Mouse immortalized microglial cells, wild type and Kdm5b knockout pool, under ethanol, IL-4 or LPS (1 to 296 of 889)

Immortalized microglial cells derived from adult mouse brain, either unedited or a CRISPR-edited pool lacking Kdm5b, were left untreated or exposed for 24 hours to 50 mM ethanol, 30 ng/mL interleukin-4 or 10 ng/mL bacterial lipopolysaccharide (LPS). KDM5B is a demethylase that removes methyl groups from histone H3 lysine 4, a mark associated with active promoters, so its loss can alter which genes a cell can switch on. LPS engages Toll-like receptor 4 and drives a pro-inflammatory and type I interferon response, while interleukin-4 pushes myeloid cells toward an alternative, tissue-repair state.

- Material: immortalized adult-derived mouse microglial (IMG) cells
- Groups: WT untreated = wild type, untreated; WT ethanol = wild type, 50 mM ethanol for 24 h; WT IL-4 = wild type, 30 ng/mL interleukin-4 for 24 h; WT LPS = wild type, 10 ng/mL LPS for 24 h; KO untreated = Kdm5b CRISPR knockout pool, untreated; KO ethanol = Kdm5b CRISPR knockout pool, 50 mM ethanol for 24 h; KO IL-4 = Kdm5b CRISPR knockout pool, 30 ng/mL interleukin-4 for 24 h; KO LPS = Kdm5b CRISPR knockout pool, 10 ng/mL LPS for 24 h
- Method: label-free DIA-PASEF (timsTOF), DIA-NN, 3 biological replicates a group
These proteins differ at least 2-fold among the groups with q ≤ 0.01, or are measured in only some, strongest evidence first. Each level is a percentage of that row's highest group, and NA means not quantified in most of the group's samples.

Gene name	WT untreated	WT ethanol	WT IL-4	WT LPS	KO untreated	KO ethanol	KO IL-4	KO LPS
Acod1	4	5	3	100	4	4	2	92
Cmpk2	5	5	4	100	2	2	2	27
Gbp3	6	6	4	100	3	3	3	47
Isg15	5	5	5	100	2	2	2	48
Ifitm3	23	23	14	100	11	11	5	57
Gbp2	5	4	5	100	2	3	2	43
Hck	17	19	10	100	13	13	8	65
Ifit1	5	6	4	100	3	4	NA	32
Spp1	24	23	13	91	11	11	7	100
Pilra	2	2	NA	63	4	5	NA	100
Clec4e	20	16	11	100	17	18	9	66
Ehd1	16	17	13	100	15	14	10	86
Marcksl1	9	10	8	100	5	7	4	43
Lgals3bp	28	35	20	100	7	7	6	19
Dhx58	11	14	14	100	4	10	7	51
Ifi204	17	18	19	100	10	10	10	41
Lgals9	9	10	6	100	7	5	6	36
Ifi205a	7	8	7	100	3	3	4	36
Cd14	54	57	16	100	39	43	12	70
Rigi	16	17	15	100	8	11	8	63
Phf11	11	13	9	100	9	8	6	44
Cd74	9	12	100	33	10	12	91	35
Xaf1	5	6	7	100	4	NA	4	56
Marcks	17	23	20	100	8	9	6	40
Cth	12	10	14	74	10	11	11	100
Cd40	8	9	13	100	5	NA	6	47
Oasl1	4	3	6	100	2	2	3	53
Ifrd1	14	13	27	89	19	16	31	100
Abcd2	41	44	70	11	48	56	100	14
Oas3	25	30	23	100	11	13	9	49
Slc7a11	10	7	4	100	12	9	7	64
Irgm1	24	29	21	100	18	17	15	54
Igf1	38	45	100	13	28	27	76	8
Slc15a3	11	10	8	100	8	NA	NA	70
Ampd3	29	30	20	100	20	22	14	63
Helz2	23	23	20	100	16	16	17	64
Card11	14	12	18	9	92	100	72	58
Arl4c	56	58	87	15	63	67	100	16
Igtp	16	19	18	100	10	12	13	42
Lrrc58	100	94	93	13	81	69	82	15
Rnf213	22	24	23	100	18	20	18	71
Oas1a	26	28	24	100	15	12	15	60
Lrp1	96	100	61	36	54	55	35	18
Clec7a	99	100	95	14	60	60	70	12
Clec10a	11	10	78	NA	15	18	100	NA
Gbp7	5	5	NA	100	NA	NA	NA	50
Pdcd4	96	99	61	12	77	100	62	12
Oas2	12	15	13	100	6	9	NA	56
Csta2	9	9	10	100	NA	6	NA	84
Ifih1	17	20	19	100	14	15	13	57
Adgre5	100	98	67	23	93	82	62	14
Slc7a2	19	16	89	100	22	22	80	51
Nlrp3	27	30	19	100	27	29	20	80
Oasl2	4	6	3	100	NA	NA	NA	36
Gpr84	12	11	10	93	19	21	16	100
Traf1	3	NA	NA	100	NA	NA	23	56
Mrc1	7	9	100	NA	5	7	59	6
Uchl1	45	48	37	100	21	23	18	53
Nadk	24	23	23	98	24	26	23	100
Hfe	61	71	100	22	47	52	88	15
Rhoc	40	38	25	100	23	20	18	78
Stat1	25	26	25	100	20	22	20	66
Nfkb2	27	30	28	100	26	26	24	78
Ifi47	30	31	24	100	29	31	19	59
Il1rn	13	12	13	85	10	18	9	100
Tap2	32	36	34	100	22	26	24	40
Gvin1	21	21	31	100	18	21	25	66
Ifit3	5	6	NA	100	10	NA	NA	31
Mpeg1	80	69	28	100	42	44	16	57
Parp14	20	22	23	100	15	21	17	72
Hpse	62	65	36	19	80	100	55	22
Itgal	37	34	24	100	23	27	18	48
Fcgr2	20	25	64	77	32	35	69	100
Trex1	26	34	26	100	20	20	18	54
Sqstm1	16	15	12	100	15	10	10	48
Trem2	83	100	61	24	68	71	64	16
Lrrc25	34	41	46	100	20	24	30	89
Ptgs2	5	7	20	100	3	12	3	91
Cd5	25	30	21	68	30	34	28	100
Parp9	28	31	32	100	25	28	28	68
Vsir	74	100	55	21	56	77	42	15
Ikbke	31	36	27	100	35	41	24	89
Tap1	34	38	36	100	25	26	25	45
Lcp2	17	25	21	100	17	19	18	91
Relb	20	23	15	100	23	21	16	81
Ccl2	4	3	12	30	5	4	12	100
Slfn2	26	29	28	100	23	25	24	85
Sp100	27	28	29	100	15	16	18	50
Ifit2	10	9	8	100	8	NA	NA	33
St3gal1	26	29	29	100	21	20	22	70
Irak3	21	22	20	100	19	20	19	94
Itga6	94	100	54	25	77	90	43	25
Sod2	30	29	26	100	26	25	23	84
Pyhin1	7	14	9	100	NA	NA	NA	35
Igf2bp2	41	44	41	100	21	19	21	57
Micall2	28	31	28	100	26	26	20	70
Rab11fip1	20	22	30	100	27	27	27	81
Isg20	3	3	7	100	NA	NA	NA	27
Srxn1	25	27	17	100	22	19	13	47
Nrp1	94	100	59	28	78	80	50	32
Gbp6	NA	8	8	100	NA	NA	NA	40
Siglec1	44	57	29	100	31	37	23	43
Colec12	84	100	52	27	73	72	49	19
Uba7	43	45	34	100	28	31	24	50
Gbp1	7	6	5	100	NA	NA	NA	42
Tlr2	47	47	23	98	50	52	24	100
Wdfy2	47	47	100	31	41	44	90	27
Csf1r	95	100	67	29	71	93	64	26
Prdx5	28	33	21	100	23	21	18	68
Capn2	98	100	75	65	43	43	30	25
Tnf	NA	NA	NA	100	NA	6	NA	72
Snx29	61	60	100	32	58	55	89	28
Gas7	46	58	35	100	41	46	26	83
Rasgrp3	87	83	90	24	78	100	89	26
Plk2	19	19	23	86	20	20	21	100
Adgre1	31	35	100	100	25	28	75	62
Vasp	32	30	30	100	32	35	29	93
Ass1	32	28	40	100	19	22	28	63
Plod1	92	100	84	41	90	88	85	32
Cd274	18	25	45	100	21	17	37	74
Fyb1	42	44	43	100	35	36	28	85
Ahnak	61	66	100	61	41	41	64	26
Rab20	31	36	29	100	34	37	33	84
Slc44a1	48	46	23	48	95	100	70	69
Mfge8	100	97	83	66	45	41	47	31
Fzd7	98	89	67	21	97	100	85	27
Fas	18	23	13	100	22	12	NA	76
C1qc	83	100	98	19	23	22	31	NA
Arg2	19	26	25	100	13	31	NA	75
Pstpip2	20	27	19	100	17	17	NA	74
Ifi211	7	14	16	100	5	NA	NA	70
Filip1l	31	31	34	100	33	34	29	92
Syk	49	51	37	100	43	45	33	74
Sgsh	83	100	73	33	69	72	55	23
Stap1	39	38	30	100	37	38	30	95
Kctd12	52	57	35	100	49	61	30	66
Pald1	69	69	86	32	82	93	100	43
Cd93	95	100	52	29	83	63	48	22
Acsl1	31	32	33	100	30	31	31	58
Entpd1	84	98	49	20	73	100	44	17
Serpinb9	30	31	38	100	25	30	37	63
Man2b1	93	100	83	42	72	79	59	33
Rab7b	82	100	49	35	78	95	44	30
Bst2	24	24	36	100	28	28	39	75
Samd9l	22	21	26	100	15	21	22	75
Pde2a	45	47	43	100	27	35	23	55
Ctsk	100	93	63	65	41	40	28	36
Cybb	71	85	39	100	57	68	27	77
Il6ra	79	83	79	19	90	100	92	28
Slc4a7	40	35	40	100	37	38	42	87
Itgb7	36	43	44	100	21	20	32	53
Capn5	85	92	68	36	100	88	77	30
Man1c1	98	100	70	42	84	94	71	36
Stat2	31	34	32	100	30	34	34	47
Grap	38	39	47	100	35	39	42	86
Adss1	94	100	63	47	70	91	55	33
Zfp36	30	23	46	100	21	22	32	83
Trem3	27	23	NA	87	41	34	34	100
Trim21	41	44	32	100	32	34	25	53
Pir	30	29	28	44	74	90	61	100
Slc26a11	86	100	71	36	63	76	70	18
Ca13	25	24	22	100	21	21	21	80
Fcgr4	76	100	44	66	53	57	27	45
Nfil3	37	33	70	74	37	36	67	100
Plpp3	29	30	25	100	23	26	20	55
Rin2	90	100	60	33	77	88	62	31
Plxna1	43	43	38	100	32	34	38	74
Itga5	48	49	47	100	36	38	35	63
Slc28a2	19	23	18	95	19	25	21	100
Siglec12	17	26	NA	94	20	22	26	100
Slc37a2	80	76	100	45	52	51	73	29
Dst	39	44	35	97	46	48	44	100
Trafd1	30	38	25	100	19	24	22	56
Dgkh	41	40	40	100	36	38	35	84
Mlkl	40	40	35	100	33	32	30	59
Gbp4	NA	17	NA	100	NA	NA	NA	29
Cd200r4	94	100	57	38	91	76	55	26
Pik3ap1	43	47	36	100	32	37	30	81
Serpinb6b	15	23	43	17	24	20	100	24
Hmox1	32	43	39	100	27	23	22	67
Cyria	73	73	42	100	46	45	29	73
Usp18	NA	10	NA	100	NA	NA	NA	59
Pid1	100	93	49	68	61	63	31	44
Rnf149	49	54	35	96	49	49	37	100
Parp10	40	40	38	100	34	36	33	57
Cd36	46	47	100	28	23	30	54	20
Malt1	40	37	34	100	43	47	41	84
Gclm	46	41	38	100	42	37	41	91
Ogfr	36	38	50	100	41	39	41	75
Plxdc1	83	100	51	21	49	48	36	NA
Arid3a	51	57	35	100	50	43	23	74
Ell2	36	41	57	100	23	26	36	71
Cebpb	35	35	41	77	36	41	38	100
Irf7	NA	NA	13	100	NA	NA	NA	61
Msr1	59	67	56	100	31	27	28	59
Cblb	43	36	100	44	33	32	69	35
Adar	41	40	46	100	38	42	47	86
Dtx3l	37	44	39	100	34	39	35	70
9930111J21Rik2	99	100	72	33	74	93	53	30
Tnfaip2	66	71	38	100	54	54	35	70
Fgd3	100	100	49	94	68	75	37	75
Clec4d	44	48	32	100	35	45	18	75
Eif2ak2	41	44	45	100	36	37	38	76
Arg1	NA	NA	100	4	28	NA	52	NA
Kank3	19	34	38	100	25	27	35	79
Deptor	68	73	64	26	77	100	64	31
Slc11a2	31	31	27	100	28	32	26	87
P2rx7	100	99	76	44	88	95	75	38
Psmb8	55	57	48	100	37	42	36	54
Ifi207	50	53	48	100	37	42	36	79
Kdsr	86	84	74	37	100	100	87	44
C1qb	77	100	98	NA	23	25	37	NA
Lilrb4a	41	40	37	99	37	42	40	100
Fads1	90	83	85	37	100	99	96	48
Dse	41	37	100	38	34	32	84	39
Atp6v0d2	90	100	90	48	58	66	68	29
Phf11b	NA	13	NA	100	NA	NA	NA	30
Ccl4	NA	9	NA	100	NA	NA	NA	66
Icam1	35	29	39	96	33	35	38	100
Tapbp	36	42	36	100	28	34	29	55
Marco	NA	NA	NA	100	NA	NA	NA	18
Fam20c	38	42	44	100	33	29	46	70
Tubb2a	58	62	45	100	30	36	28	46
Mvp	52	50	48	100	43	43	39	71
Mettl7a1	86	100	81	46	65	64	58	31
Gdpd1	68	68	45	100	55	50	34	89
Blvrb	45	40	36	100	33	36	29	69
Mdm2	36	37	40	100	30	28	34	90
H2-D1	45	51	40	100	34	35	32	45
Pirb	45	53	40	100	33	29	18	36
C3ar1	62	70	100	44	39	45	78	30
Eif4ebp1	27	26	48	86	37	38	53	100
Ifi203	31	39	33	100	35	52	29	100
Dusp4	30	32	100	87	25	NA	72	83
Csf1	28	38	35	100	29	33	31	77
Ankh	83	87	94	42	77	76	100	32
Slc11a1	45	59	34	100	41	44	28	65
Enpp4	33	35	44	100	21	17	NA	28
Tnip3	19	24	40	100	NA	NA	26	76
Sp110	39	45	41	100	37	41	36	66
Agpat4	59	56	42	100	55	50	41	90
Igf2bp3	87	87	100	87	40	48	50	46
Vwa5a	69	68	100	66	42	49	73	43
Baiap2	52	57	100	73	39	40	62	46
Tmem176b	29	32	30	73	30	33	35	100
Itgb5	89	100	73	35	74	79	57	29
Mov10	41	46	48	100	40	44	45	77
Glrx	44	41	65	100	27	35	39	68
Clec12a	100	99	44	53	63	64	35	42
Ppic	100	84	95	82	43	49	43	51
Ptprs	100	89	63	38	81	75	59	29
Galnt3	27	23	21	47	31	62	36	100
Arhgap12	42	42	100	43	36	41	82	39
Etfdh	96	100	92	48	93	100	90	49
Sp140	50	50	44	100	43	41	39	68
Lgmn	74	93	100	32	71	79	82	23
Tpcn1	88	100	63	47	74	74	63	35
Kcnj2	100	93	45	88	74	89	30	75
Cd28	99	97	82	40	100	90	98	35
Ifi30	84	100	61	37	78	60	47	25
Hvcn1	33	40	37	33	75	78	100	65
Acox3	100	98	75	50	75	83	66	40
S100a10	68	100	45	75	40	23	29	29
Herc6	25	23	23	100	32	22	27	65
Tubb6	47	46	44	91	43	43	46	100
Lrrc8d	42	41	46	97	39	44	45	100
Smap2	36	37	94	39	39	40	100	35
Tgfb1	55	56	56	100	44	43	51	74
Cd82	36	42	38	100	36	39	40	74
Tec	88	88	67	40	86	100	72	40
Abcc5	43	50	47	100	39	46	44	77
Hcls1	42	43	52	100	41	46	44	91
Fosl2	31	33	45	83	39	32	36	100
Cbr1	99	100	88	83	44	47	43	40
Tmlhe	90	100	57	45	70	68	56	32
Sema4d	83	93	41	100	64	64	35	77
Casp4	19	25	26	100	NA	NA	NA	74
Serpinb1a	62	52	70	32	85	68	100	46
Rasa4	71	70	50	100	49	58	36	63
Arap1	46	46	45	100	35	45	41	78
Gnpda1	99	100	99	61	79	87	84	45
Dag1	84	100	82	38	79	79	72	34
Tlr7	88	100	78	54	73	78	76	42
Tspan7	87	86	100	56	45	37	60	24
Pml	51	59	45	100	43	45	38	52
Lilrb4b	47	42	34	100	31	38	36	86
Fyn	55	53	93	53	52	45	100	42
Plekhm1	99	88	100	49	79	80	89	43
Igf2r	100	96	92	94	52	48	44	58
Abcg1	64	55	90	46	55	60	100	44
Cst7	25	29	66	NA	63	55	100	36
Aldh1l2	42	41	55	72	49	50	61	100
Cd81	100	91	49	50	66	54	41	32
Irf8	97	100	58	39	84	86	45	40
Sfxn3	98	100	70	62	76	82	58	42
Tspan13	100	99	44	66	75	72	34	41

Interferon-stimulated proteins such as Isg15, Gbp2, Gbp3, Ifit1, Oasl1, Cmpk2 and RIG-I peak in wild-type cells given LPS and reach only about a quarter to two-thirds of that level in knockout cells given LPS, whereas the itaconate-producing enzyme Acod1 is nearly as high in both. The MHC class II chaperone Cd74 instead rises with interleukin-4 in both genotypes. The knockout is an edited cell pool, not a clonal line, so editing may be incomplete in some cells.